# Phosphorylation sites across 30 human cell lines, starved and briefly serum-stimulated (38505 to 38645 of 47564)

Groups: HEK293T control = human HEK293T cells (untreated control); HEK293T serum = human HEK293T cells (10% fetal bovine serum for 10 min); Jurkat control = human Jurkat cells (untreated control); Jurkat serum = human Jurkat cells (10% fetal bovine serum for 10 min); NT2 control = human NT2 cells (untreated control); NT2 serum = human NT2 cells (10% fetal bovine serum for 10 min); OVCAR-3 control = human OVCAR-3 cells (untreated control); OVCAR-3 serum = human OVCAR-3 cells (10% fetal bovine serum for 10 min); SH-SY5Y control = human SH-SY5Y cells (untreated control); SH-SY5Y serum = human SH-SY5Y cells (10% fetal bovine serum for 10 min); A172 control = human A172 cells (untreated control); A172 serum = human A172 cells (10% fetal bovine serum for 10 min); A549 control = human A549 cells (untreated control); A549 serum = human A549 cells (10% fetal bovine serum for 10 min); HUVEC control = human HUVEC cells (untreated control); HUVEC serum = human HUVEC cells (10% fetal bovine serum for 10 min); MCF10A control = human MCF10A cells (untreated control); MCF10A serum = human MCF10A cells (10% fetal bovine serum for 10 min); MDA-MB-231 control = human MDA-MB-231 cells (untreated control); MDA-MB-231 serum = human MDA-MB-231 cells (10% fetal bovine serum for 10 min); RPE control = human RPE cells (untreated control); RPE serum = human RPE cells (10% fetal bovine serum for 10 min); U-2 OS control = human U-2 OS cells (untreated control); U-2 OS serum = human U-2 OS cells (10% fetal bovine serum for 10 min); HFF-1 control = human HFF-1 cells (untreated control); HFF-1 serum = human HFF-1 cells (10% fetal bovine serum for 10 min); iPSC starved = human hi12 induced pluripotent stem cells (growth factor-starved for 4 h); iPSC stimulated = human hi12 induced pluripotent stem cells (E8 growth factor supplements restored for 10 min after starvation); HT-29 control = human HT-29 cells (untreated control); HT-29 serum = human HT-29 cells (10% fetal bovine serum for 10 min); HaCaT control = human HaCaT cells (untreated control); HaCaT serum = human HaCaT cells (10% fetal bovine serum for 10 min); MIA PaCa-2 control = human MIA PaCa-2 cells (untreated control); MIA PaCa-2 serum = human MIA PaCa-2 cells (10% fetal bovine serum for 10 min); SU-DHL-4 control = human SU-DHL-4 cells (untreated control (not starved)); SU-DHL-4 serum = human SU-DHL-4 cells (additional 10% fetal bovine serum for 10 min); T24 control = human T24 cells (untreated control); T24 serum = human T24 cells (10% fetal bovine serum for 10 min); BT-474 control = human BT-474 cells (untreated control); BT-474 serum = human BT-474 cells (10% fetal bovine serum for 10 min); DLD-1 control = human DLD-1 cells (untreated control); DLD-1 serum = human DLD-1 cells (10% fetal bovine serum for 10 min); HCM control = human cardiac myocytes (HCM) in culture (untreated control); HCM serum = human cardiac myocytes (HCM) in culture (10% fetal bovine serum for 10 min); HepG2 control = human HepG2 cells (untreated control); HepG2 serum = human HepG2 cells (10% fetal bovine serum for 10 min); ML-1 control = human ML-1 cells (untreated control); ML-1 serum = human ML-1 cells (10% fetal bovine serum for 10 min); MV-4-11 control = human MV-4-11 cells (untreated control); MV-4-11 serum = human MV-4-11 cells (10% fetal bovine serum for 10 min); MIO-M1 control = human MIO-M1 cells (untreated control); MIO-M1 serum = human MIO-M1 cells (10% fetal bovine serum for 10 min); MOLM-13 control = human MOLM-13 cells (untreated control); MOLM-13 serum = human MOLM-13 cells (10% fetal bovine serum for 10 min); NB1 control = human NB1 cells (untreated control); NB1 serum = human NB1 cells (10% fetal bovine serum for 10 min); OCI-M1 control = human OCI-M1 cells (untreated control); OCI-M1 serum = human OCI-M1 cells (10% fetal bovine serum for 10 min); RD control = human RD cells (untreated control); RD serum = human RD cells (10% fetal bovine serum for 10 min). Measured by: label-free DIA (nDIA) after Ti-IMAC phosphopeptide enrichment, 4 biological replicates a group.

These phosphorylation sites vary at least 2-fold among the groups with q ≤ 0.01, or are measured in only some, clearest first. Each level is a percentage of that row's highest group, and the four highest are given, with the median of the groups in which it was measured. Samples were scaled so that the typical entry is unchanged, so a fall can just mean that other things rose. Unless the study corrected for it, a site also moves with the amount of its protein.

symbol	residue	protein_id	protein_name	levels
SQSTM1	S176	Q13501	Sequestosome-1	HCM serum (100), HT-29 control (38), HCM control (36), HFF-1 serum (32), median of 12 (19)
AFG2A	S13	Q8NB90	ATPase family gene 2 protein homolog A	OCI-M1 control (100), OCI-M1 serum (92), Jurkat control (69), Jurkat serum (55), median of 24 (13)
PHLDB2	S881	Q86SQ0	Pleckstrin homology-like domain family B member 2	RD serum (100), RD control (80), A172 control (16), A172 serum (6)
PRRC2A	T1087	P48634	Protein PRRC2A	iPSC stimulated (100), HEK293T serum (99), OVCAR-3 serum (46), iPSC starved (42), median of 8 (12)
ARHGAP21	S57	Q5T5U3	Rho GTPase-activating protein 21	NB1 control (100), NB1 serum (96), HFF-1 serum (66), HCM serum (42), median of 22 (22)
JHY	S11	Q6NUN7	Jhy protein homolog	MIO-M1 serum (100), RPE serum (20), MIO-M1 control (7), RPE control (3)
C16orf54	Y96	Q6UWD8	Transmembrane protein C16orf54	MOLM-13 control (100), MOLM-13 serum (68), Jurkat serum (35), Jurkat control (17), median of 10 (11)
KDM2B	S847	Q8NHM5	Lysine-specific demethylase 2B	HEK293T control (100), HEK293T serum (64), SU-DHL-4 control (15), SU-DHL-4 serum (14)
KCNQ5	S677	Q9NR82	Potassium voltage-gated channel subfamily KQT member 5	SU-DHL-4 control (100), HFF-1 serum (88), SU-DHL-4 serum (81), Jurkat control (44), median of 8 (40)
CACNA1E	S2053 and/or Y2054 and/or S2056	Q15878	Voltage-dependent R-type calcium channel subunit alpha-1E	MV-4-11 control (100), MV-4-11 serum (89), NB1 control (71), NB1 serum (58), median of 10 (39)
BRD1	S498	O95696	Bromodomain-containing protein 1	RD serum (100), RD control (77), HT-29 serum (22), HT-29 control (7)
CBARP	T154	Q8N350	Voltage-dependent calcium channel beta subunit-associated regulatory protein	ML-1 serum (100), HFF-1 serum (82), HFF-1 control (71), ML-1 control (69), median of 12 (21)
COPG1	S593	Q9Y678	Coatomer subunit gamma-1	HCM serum (100), RD serum (62), RD control (57), HCM control (55), median of 8 (30)
DOT1L	S1352	Q8TEK3	Histone-lysine N-methyltransferase, H3 lysine-79 specific	A549 serum (100), OVCAR-3 control (84), iPSC starved (74), iPSC stimulated (73), median of 16 (42)
PKMYT1	S143	Q99640	Membrane-associated tyrosine- and threonine-specific cdc2-inhibitory kinase	Jurkat control (100), Jurkat serum (97), MOLM-13 control (91), SH-SY5Y serum (73), median of 24 (31)
INTS5	S456	Q6P9B9	Integrator complex subunit 5	Jurkat serum (100), Jurkat control (90), SH-SY5Y control (85), SU-DHL-4 serum (73), median of 10 (69)
KIRREL1	S644	Q96J84	Kin of IRRE-like protein 1	HFF-1 serum (100), U-2 OS control (95), HFF-1 control (88), U-2 OS serum (82), median of 8 (37)
PLCH1	Y1634	Q4KWH8	1-phosphatidylinositol 4,5-bisphosphate phosphodiesterase eta-1	HEK293T control (100), HEK293T serum (96), MIA PaCa-2 control (7), MIA PaCa-2 serum (5)
KIF1C	S295	O43896	Kinesin-like protein KIF1C	HaCaT serum (100), HaCaT control (92), DLD-1 serum (84), DLD-1 control (81), median of 16 (48)
GMIP	Y683	Q9P107	GEM-interacting protein	MOLM-13 serum (100), OCI-M1 serum (75), SU-DHL-4 control (24), MOLM-13 control (23), median of 8 (17)
ACTN1	S172	P12814	Alpha-actinin-1	HUVEC serum (100), HCM serum (100), HUVEC control (91), T24 serum (46), median of 6 (46)
OTUD5	S443	Q96G74	OTU domain-containing protein 5	HEK293T control (100), HEK293T serum (4)
SMAD3	S418	P84022	Mothers against decapentaplegic homolog 3	OVCAR-3 control (100), MV-4-11 serum (76), MV-4-11 control (52), OVCAR-3 serum (5)
ZFHX4	T1263	Q86UP3	Zinc finger homeobox protein 4	T24 control (100), T24 serum (58), OVCAR-3 control (49), OVCAR-3 serum (18), median of 8 (12)
ARHGEF25	S486	Q86VW2	Rho guanine nucleotide exchange factor 25	HFF-1 serum (100), HFF-1 control (45), SH-SY5Y control (13), SH-SY5Y serum (5)
EPRS1	T746	P07814	Bifunctional glutamate/proline--tRNA ligase	SH-SY5Y control (100), SH-SY5Y serum (3)
PPIH	S7	O43447	Peptidyl-prolyl cis-trans isomerase H	iPSC starved (100), A172 control (97), DLD-1 control (56), DLD-1 serum (51), median of 6 (51)
EIF4ENIF1	S920	Q9NRA8	Eukaryotic translation initiation factor 4E transporter	BT-474 control (100), SH-SY5Y control (77), T24 control (51), Jurkat serum (50), median of 24 (18)
DHX16	T712	O60231	Pre-mRNA-splicing factor ATP-dependent RNA helicase DHX16	Jurkat control (100), Jurkat serum (95), MV-4-11 control (30), MV-4-11 serum (28), median of 10 (20)
CORO2A	S418	Q92828	Coronin-2A	NB1 serum (100), NB1 control (93), MCF10A control (57), MCF10A serum (51), median of 8 (15)
RASD1	S210	Q9Y272	Dexamethasone-induced Ras-related protein 1	ML-1 serum (100), HCM control (98), MIO-M1 serum (58), ML-1 control (38), median of 6 (38)
TRAK1	S393	Q9UPV9	Trafficking kinesin-binding protein 1	OCI-M1 serum (100), SH-SY5Y serum (87), OCI-M1 control (80), OVCAR-3 serum (71), median of 14 (37)
DHX38	S1194	Q92620	Pre-mRNA-splicing factor ATP-dependent RNA helicase PRP16	SU-DHL-4 serum (100), SU-DHL-4 control (87), OCI-M1 control (85), HaCaT control (77), median of 8 (69)
AHNAK	T718	Q09666	Neuroblast differentiation-associated protein AHNAK	HUVEC control (100), HUVEC serum (58), MCF10A control (10), MCF10A serum (6)
HSPG2	S3115	P98160	Basement membrane-specific heparan sulfate proteoglycan core protein	HUVEC serum (100), HUVEC control (94), OCI-M1 control (12), OCI-M1 serum (4)
RPL6	S255	Q02878	Large ribosomal subunit protein eL6	MOLM-13 serum (100), MOLM-13 control (63), Jurkat control (38), Jurkat serum (18), median of 6 (18)
TTC28	S2293	Q96AY4	Tetratricopeptide repeat protein 28	HUVEC control (100), HUVEC serum (96), SH-SY5Y serum (89), SH-SY5Y control (72), median of 10 (52)
CUL9	S329	Q8IWT3	Cullin-9	A172 serum (100), DLD-1 control (96), A172 control (94), BT-474 serum (88), median of 28 (29)
HMGB2	S115	P26583	High mobility group protein B2	MV-4-11 serum (100), MV-4-11 control (92), SU-DHL-4 control (82), SU-DHL-4 serum (75), median of 10 (21)
MICAL2	S643	O94851	[F-actin]-monooxygenase MICAL2	HCM control (100), HCM serum (27), MIO-M1 serum (18), MIO-M1 control (12), median of 10 (10)
DSP	S2526	P15924	Desmoplakin	HaCaT serum (100), HaCaT control (74), MCF10A serum (55), MCF10A control (42), median of 6 (42)
MXRA8	S228	Q9BRK3	Matrix remodeling-associated protein 8	HFF-1 control (100), HFF-1 serum (95), RPE control (17), HCM serum (13), median of 6 (13)
AFAP1L2	S475	Q8N4X5	Actin filament-associated protein 1-like 2	ML-1 serum (100), ML-1 control (66), HaCaT serum (9), HaCaT control (7)
HCK	S167	P08631	Tyrosine-protein kinase HCK	MV-4-11 control (100), MV-4-11 serum (99), MOLM-13 serum (19), MOLM-13 control (7)
BAHD1	S335	Q8TBE0	Bromo adjacent homology domain-containing 1 protein	iPSC stimulated (100), MOLM-13 serum (89), OCI-M1 control (82), ML-1 serum (78), median of 12 (36)
RBM14	S254	Q96PK6	RNA-binding protein 14	HEK293T control (100), BT-474 serum (73), BT-474 control (62), A549 control (25), median of 6 (25)
CLDN2	S207	P57739	Claudin-2	A549 serum (100), A549 control (90), DLD-1 control (13), DLD-1 serum (11)
RBBP4	S112	Q09028	Histone-binding protein RBBP4	HUVEC serum (100), HUVEC control (3)
NES	S627	P48681	Nestin	RD control (100), RD serum (99), A172 serum (30), A172 control (26), median of 6 (26)
DHX36	S1008	Q9H2U1	ATP-dependent DNA/RNA helicase DHX36	Jurkat control (100), Jurkat serum (75), OVCAR-3 serum (70), iPSC stimulated (47), median of 10 (18)
PEX16	S183	Q9Y5Y5	Peroxisomal membrane protein PEX16	SH-SY5Y serum (100), SH-SY5Y control (81), U-2 OS serum (72), BT-474 control (39), median of 12 (23)
PDLIM3	T4	Q53GG5	PDZ and LIM domain protein 3	HUVEC control (100), RD control (87), HUVEC serum (84), RD serum (82), median of 8 (18)
BRD4	S469	O60885	Bromodomain-containing protein 4	RPE control (100), RPE serum (4)
ZMYND8	S1141	Q9ULU4	MYND-type zinc finger-containing chromatin reader ZMYND8	SU-DHL-4 serum (100), SU-DHL-4 control (80), OCI-M1 serum (68), OCI-M1 control (66), median of 10 (31)
TANC2	Y1498	Q9HCD6	Protein TANC2	MCF10A serum (100), MCF10A control (56), RD serum (38), RD control (37), median of 8 (21)
PRKG1	S73	Q13976	cGMP-dependent protein kinase 1	HFF-1 control (100), HCM control (43), HCM serum (28), HFF-1 serum (2)
HCLS1	Y222	P14317	Hematopoietic lineage cell-specific protein	MV-4-11 serum (100), MV-4-11 control (100), MOLM-13 control (25), SU-DHL-4 control (18), median of 6 (18)
PUSL1	S201	Q8N0Z8	tRNA pseudouridine synthase-like 1	OVCAR-3 control (100), OVCAR-3 serum (52), T24 control (21), HEK293T serum (18), median of 6 (18)
SBF2	S546	Q86WG5	Myotubularin-related protein 13	HCM serum (100), HCM control (86), A172 serum (7), A172 control (6)
RTF1	S674	Q92541	RNA polymerase-associated protein RTF1 homolog	OCI-M1 serum (100), OCI-M1 control (5)
SNCA	S87	P37840	Alpha-synuclein	HUVEC control (100), HUVEC serum (61), ML-1 serum (12), ML-1 control (8)
RAPGEF6	S1245	Q8TEU7	Rap guanine nucleotide exchange factor 6	SU-DHL-4 serum (100), SU-DHL-4 control (48), Jurkat serum (31), Jurkat control (23), median of 20 (12)
FOXM1	T719	Q08050	Forkhead box protein M1	A549 serum (100), NT2 serum (91), A549 control (88), HaCaT serum (84), median of 20 (43)
NHERF2	S261	Q15599	Na(+)/H(+) exchange regulatory cofactor NHE-RF2	OVCAR-3 control (100), OVCAR-3 serum (3)
STIL	S778	Q15468	SCL-interrupting locus protein	MOLM-13 control (100), OVCAR-3 control (45), OVCAR-3 serum (3), MOLM-13 serum (3)
ACTB	T229	P60709	Actin, cytoplasmic 1	A172 serum (100), A172 control (3)
BUB1	T306	O43683	Mitotic checkpoint serine/threonine-protein kinase BUB1	SH-SY5Y serum (100), NT2 control (70), SH-SY5Y control (60), MOLM-13 control (46), median of 10 (34)
CXCR2	S347	P25025	C-X-C chemokine receptor type 2	MV-4-11 control (100), MOLM-13 control (38), MV-4-11 serum (32), MOLM-13 serum (28), median of 6 (28)
ITGB4	S1485	P16144	Integrin beta-4	DLD-1 control (100), DLD-1 serum (66), HaCaT control (32), HaCaT serum (14)
TCF12	S28	Q99081	Transcription factor 12	iPSC stimulated (100), iPSC starved (79), OCI-M1 serum (76), NB1 control (60), median of 18 (26)
ZNF106	S897	Q9H2Y7	Zinc finger protein 106	iPSC starved (100), iPSC stimulated (50), NT2 control (14), NT2 serum (3)
WNK1	S2370	Q9H4A3	Serine/threonine-protein kinase WNK1	Jurkat serum (100), Jurkat control (2)
RIF1	T1473	Q5UIP0	Telomere-associated protein RIF1	HEK293T serum (100), A172 serum (85), iPSC stimulated (82), ML-1 serum (78), median of 22 (32)
DHX30	S6	Q7L2E3	ATP-dependent RNA helicase DHX30	SH-SY5Y control (100), NB1 control (79), NB1 serum (66), Jurkat serum (52), median of 8 (49)
NUP107	T46	P57740	Nuclear pore complex protein Nup107	iPSC stimulated (100), iPSC starved (99), SH-SY5Y control (95), HEK293T serum (77), median of 60 (48)
JPH4	S157	Q96JJ6	Junctophilin-4	NB1 serum (100), NB1 control (81), SH-SY5Y control (16), SH-SY5Y serum (11)
MYO18A	S995	Q92614	Unconventional myosin-XVIIIa	A549 control (100), A549 serum (55), A172 control (48), SU-DHL-4 serum (46), median of 8 (42)
GPR153	S439	Q6NV75	Probable G-protein coupled receptor 153	MCF10A control (100), MCF10A serum (62), MIA PaCa-2 serum (5), MIA PaCa-2 control (5)
CHAF1A	S71	Q13111	Chromatin assembly factor 1 subunit A	MOLM-13 control (100), MOLM-13 serum (61), Jurkat serum (27), SH-SY5Y serum (22), median of 8 (10)
H1-5	T9	P16401	Histone H1.5	BT-474 control (100), OCI-M1 serum (53), OCI-M1 control (8), BT-474 serum (6)
CHD7	S2475	Q9P2D1	Chromodomain-helicase-DNA-binding protein 7	RD control (100), RD serum (3)
MAP4	S818	P27816	Microtubule-associated protein 4	HFF-1 control (100), HFF-1 serum (47), U-2 OS serum (10), U-2 OS control (8)
GRIP1	S1097	Q9Y3R0	Glutamate receptor-interacting protein 1	MCF10A serum (100), U-2 OS control (86), U-2 OS serum (76), MCF10A control (68), median of 6 (68)
MARK2	S517	Q7KZI7	Serine/threonine-protein kinase MARK2	BT-474 control (100), iPSC stimulated (67), iPSC starved (64), NT2 control (28), median of 8 (24)
PAK5	S163	Q9P286	Serine/threonine-protein kinase PAK 5	SH-SY5Y serum (100), SH-SY5Y control (44), HEK293T control (7), HEK293T serum (4)
TGM1	T22	P22735	Protein-glutamine gamma-glutamyltransferase K	HaCaT serum (100), HaCaT control (4)
THSD1	S453	Q9NS62	Thrombospondin type-1 domain-containing protein 1	T24 serum (100), T24 control (81), HUVEC control (19), HUVEC serum (4)
FAM91A1	S364	Q658Y4	Protein FAM91A1	OVCAR-3 serum (100), OVCAR-3 control (75), RD serum (54), MOLM-13 serum (50), median of 8 (48)
SYNPO2	S675	Q9UMS6	Synaptopodin-2	HFF-1 control (100), HFF-1 serum (38), RD serum (17), HCM serum (17), median of 6 (17)
NFYA	Y266	P23511	Nuclear transcription factor Y subunit alpha	MV-4-11 serum (100), MV-4-11 control (88), MOLM-13 control (65), MOLM-13 serum (40), median of 10 (27)
PRDM2	S471	Q13029	PR domain zinc finger protein 2	OVCAR-3 serum (100), OVCAR-3 control (91), OCI-M1 control (69), OCI-M1 serum (54), median of 8 (37)
PSMB10	S13	P40306	Proteasome subunit beta type-10	HT-29 control (100), HT-29 serum (36), MOLM-13 serum (7), MOLM-13 control (6)
ZNF687	S1082	Q8N1G0	Zinc finger protein 687	OVCAR-3 serum (100), OVCAR-3 control (2)
STX7	Y3	O15400	Syntaxin-7	MCF10A serum (100), MCF10A control (8)
TACC2	S97	O95359	Transforming acidic coiled-coil-containing protein 2	OVCAR-3 serum (100), OVCAR-3 control (62), HaCaT serum (52), DLD-1 serum (22), median of 6 (22)
CELSR1	S2784	Q9NYQ6	Cadherin EGF LAG seven-pass G-type receptor 1	RPE serum (100), RPE control (65), HaCaT control (49), HaCaT serum (15), median of 6 (15)
PRKDC	S2544	P78527	DNA-dependent protein kinase catalytic subunit	SU-DHL-4 control (100), SU-DHL-4 serum (61), MOLM-13 control (21), MOLM-13 serum (2)
STAT1	S127	P42224	Signal transducer and activator of transcription 1-alpha/beta	ML-1 control (100), ML-1 serum (67), HT-29 serum (13), HT-29 control (4)
SYNPO	T406	Q8N3V7	Synaptopodin	HUVEC serum (100), HUVEC control (72), U-2 OS serum (48), ML-1 serum (47), median of 10 (44)
WDR62	S974	O43379	WD repeat-containing protein 62	MDA-MB-231 serum (100), Jurkat serum (86), OCI-M1 serum (79), Jurkat control (76), median of 8 (62)
AGPS	T68	O00116	Alkyldihydroxyacetonephosphate synthase, peroxisomal	HEK293T control (100), HEK293T serum (73), Jurkat control (43), MV-4-11 control (27), median of 10 (20)
TOP2B	T945	Q02880	DNA topoisomerase 2-beta	U-2 OS serum (100), U-2 OS control (2)
AHNAK	S3337	Q09666	Neuroblast differentiation-associated protein AHNAK	MIO-M1 serum (100), MIO-M1 control (72), A172 serum (20), A172 control (10)
FMNL1	S689	O95466	Formin-like protein 1	MOLM-13 serum (100), MV-4-11 control (68), MV-4-11 serum (11), MOLM-13 control (3)
MIGA2	S228	Q7L4E1	Mitoguardin 2	T24 serum (100), HaCaT serum (93), HaCaT control (79), HEK293T serum (69), median of 14 (54)
SHROOM2	Y1105	Q13796	Protein Shroom2	RPE control (100), U-2 OS control (91), RPE serum (58), MCF10A control (46), median of 8 (44)
PEAK1	T279	Q9H792	Inactive tyrosine-protein kinase PEAK1	OVCAR-3 control (100), HEK293T control (94), OVCAR-3 serum (53), HEK293T serum (4)
ARHGAP12	S617	Q8IWW6	Rho GTPase-activating protein 12	HT-29 control (100), HT-29 serum (100), HaCaT control (50), MIA PaCa-2 control (45), median of 8 (41)
MDM1	S83	Q8TC05	Nuclear protein MDM1	SU-DHL-4 serum (100), SU-DHL-4 control (71), MV-4-11 serum (62), MV-4-11 control (22), median of 6 (22)
XRCC4	T323	Q13426	DNA repair protein XRCC4	iPSC starved (100), MIA PaCa-2 control (65), MDA-MB-231 control (55), MDA-MB-231 serum (48), median of 24 (23)
DBNL	S146	Q9UJU6	Drebrin-like protein	ML-1 control (100), SU-DHL-4 control (100), HCM control (68), SU-DHL-4 serum (48), median of 20 (18)
ARK2N	S147	Q96B23	Protein ARK2N	MIA PaCa-2 control (100), OVCAR-3 control (69), SU-DHL-4 serum (65), T24 serum (64), median of 16 (21)
HSP90AB1	S45	P08238	Heat shock protein HSP 90-beta	Jurkat control (100), Jurkat serum (99), SU-DHL-4 control (6), SU-DHL-4 serum (4)
BRAP	S93	Q7Z569	BRCA1-associated protein	OVCAR-3 control (100), HEK293T control (89), OVCAR-3 serum (51), Jurkat control (50), median of 10 (26)
ATL2	Y43	Q8NHH9	Atlastin-2	MIA PaCa-2 control (100), A172 serum (16), A172 control (7), MIA PaCa-2 serum (2)
HLX	S165	Q14774	H2.0-like homeobox protein	HEK293T control (100), HEK293T serum (4)
ITPRID2	S798	P28290	Protein ITPRID2	A172 serum (100), RPE control (99), A172 control (73), RD serum (56), median of 6 (56)
SNX6	S316	Q9UNH7	Sorting nexin-6	SU-DHL-4 control (100), SU-DHL-4 serum (44), ML-1 control (38), MOLM-13 control (30), median of 8 (22)
BMP2K	T935	Q9NSY1	BMP-2-inducible protein kinase	HFF-1 serum (100), HFF-1 control (85), A172 control (15), A172 serum (3)
PJA1	S312	Q8NG27	E3 ubiquitin-protein ligase Praja-1	T24 serum (100), MIA PaCa-2 serum (67), HaCaT serum (49), MIA PaCa-2 control (37), median of 6 (37)
SLX4	T1571	Q8IY92	Structure-specific endonuclease subunit SLX4	OCI-M1 serum (100), OCI-M1 control (93), iPSC starved (30), iPSC stimulated (2)
ALOX5AP	T45	P20292	Arachidonate 5-lipoxygenase-activating protein	MOLM-13 serum (100), MOLM-13 control (3)
APRT	S4	P07741	Adenine phosphoribosyltransferase	MOLM-13 serum (100), MOLM-13 control (89), ML-1 control (59), ML-1 serum (48), median of 8 (36)
NHSL3	T650	Q9P206	NHS-like protein 3	RPE serum (100), RPE control (4)
GIGYF2	S19	Q6Y7W6	GRB10-interacting GYF protein 2	ML-1 serum (100), ML-1 control (3)
CMTM6	S23	Q9NX76	CKLF-like MARVEL transmembrane domain-containing protein 6	SU-DHL-4 serum (100), SU-DHL-4 control (100), MOLM-13 serum (27), MOLM-13 control (18), median of 8 (8)
PPFIA1	S1169	Q13136	Liprin-alpha-1	MIO-M1 serum (100), MIO-M1 control (4)
CHD7	T2567	Q9P2D1	Chromodomain-helicase-DNA-binding protein 7	A549 control (100), DLD-1 control (76), A549 serum (73), DLD-1 serum (42), median of 6 (42)
MPDZ	S1587	O75970	Multiple PDZ domain protein	HepG2 serum (100), T24 control (91), HepG2 control (75), T24 serum (52), median of 10 (48)
BUB1	S510	O43683	Mitotic checkpoint serine/threonine-protein kinase BUB1	NT2 control (100), HEK293T serum (84), NT2 serum (74), RD control (59), median of 8 (43)
TBCE	S408	Q15813	Tubulin-specific chaperone E	OCI-M1 control (100), OVCAR-3 control (88), OVCAR-3 serum (78), OCI-M1 serum (76), median of 24 (31)
DTNBP1	S297	Q96EV8	Dysbindin	OCI-M1 serum (100), MOLM-13 control (87), OCI-M1 control (64), OVCAR-3 serum (22), median of 10 (18)
SEPHS1	T387	P49903	Selenide, water dikinase 1	iPSC starved (100), iPSC stimulated (86), HEK293T control (18), HEK293T serum (4)
CCAR1	S1080	Q8IX12	Cell division cycle and apoptosis regulator protein 1	MIA PaCa-2 control (100), MIA PaCa-2 serum (51), HFF-1 control (16), HFF-1 serum (6)
BICC1	T611	Q9H694	Protein bicaudal C homolog 1	A172 serum (100), NB1 control (98), A172 control (93), NB1 serum (5)
LAMTOR1	S97	Q6IAA8	Ragulator complex protein LAMTOR1	A172 serum (100), iPSC stimulated (58), A172 control (34), RD serum (19), median of 6 (19)
RBM12B	S561	Q8IXT5	RNA-binding protein 12B	OCI-M1 control (100), OCI-M1 serum (59), RD serum (9), RD control (4)
PDE4A	S818	P27815	3',5'-cyclic-AMP phosphodiesterase 4A	HFF-1 serum (100), HFF-1 control (2)
NBN	S432	O60934	Nibrin	A549 serum (100), A549 control (99), MV-4-11 serum (94), MV-4-11 control (90), median of 60 (57)
COG6	T293	Q9Y2V7	Conserved oligomeric Golgi complex subunit 6	HepG2 control (100), OCI-M1 serum (43), HepG2 serum (33), MOLM-13 serum (29), median of 10 (24)
HNRNPA1	Y244	P09651	Heterogeneous nuclear ribonucleoprotein A1	U-2 OS serum (100), OCI-M1 control (94), OCI-M1 serum (78), U-2 OS control (3)